## Amino acids and biogenic amines in the gut of honeybee (Apis mellifera) workers from emergence to foraging

Whole guts, with the honey crop removed, were dissected from pooled worker honeybees sampled at several points in adult life: at emergence (day 0), during the first days when the gut microbiota becomes established (days 1, 3 and 5), as in-hive nurse-phase workers, and as new and experienced foragers. Newly emerged bees carry few or no gut bacteria, so the early time points span microbial colonisation. Amino acids, biogenic amines such as serotonin and tyramine, and the tryptophan metabolite kynurenine were quantified by targeted LC-MS/MS after phenyl isothiocyanate derivatization. Honeybee workers change tasks with age, from brood care inside the hive to foraging outside.

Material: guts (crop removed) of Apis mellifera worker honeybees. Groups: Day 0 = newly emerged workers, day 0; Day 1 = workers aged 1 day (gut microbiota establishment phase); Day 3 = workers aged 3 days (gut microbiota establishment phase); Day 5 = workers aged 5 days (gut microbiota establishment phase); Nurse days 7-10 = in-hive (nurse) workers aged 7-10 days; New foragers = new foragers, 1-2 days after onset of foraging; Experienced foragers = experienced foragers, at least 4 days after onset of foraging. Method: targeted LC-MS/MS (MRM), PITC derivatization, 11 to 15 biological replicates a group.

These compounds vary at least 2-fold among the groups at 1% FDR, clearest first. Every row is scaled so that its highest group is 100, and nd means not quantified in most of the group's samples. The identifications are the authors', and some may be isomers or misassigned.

Molecule	Day 0	Day 1	Day 3	Day 5	Nurse days 7-10	New foragers	Experienced foragers
Kynurenine	35	100	38	21	17	4	2
Tyramine	4	55	100	85	58	21	24
Ornithine	6	4	100	96	20	8	11
Tryptophan	100	82	66	39	39	36	19
GABA	23	27	57	78	100	35	9
Tyrosine	100	69	54	33	41	77	87
Serotonin	33	71	100	99	87	51	49
Arginine	100	68	58	32	46	54	60
Lysine	100	38	41	33	38	38	47
Aspartic acid	51	53	100	64	83	35	26
Serine	100	81	80	42	60	70	47
Phenylalanine	100	89	73	48	57	71	78
Glutamine	66	55	58	36	56	63	100
Glycine	100	81	86	71	73	64	50

Tryptophan falls steadily with age, and kynurenine, a product of tryptophan breakdown, peaks at day 1 and then drops to very low levels in foragers. Serotonin and tyramine rise sharply over the first days and are highest around days 3–5, while tyramine's precursor tyrosine is lowest at day 5. These levels reflect both the bee's own tissue and its gut contents and microbiota, including pollen-derived food and bacterial metabolism. Each sample is a pool of workers, and the samples for each age come from only three hives (fewer for foragers), so they are not fully independent individuals.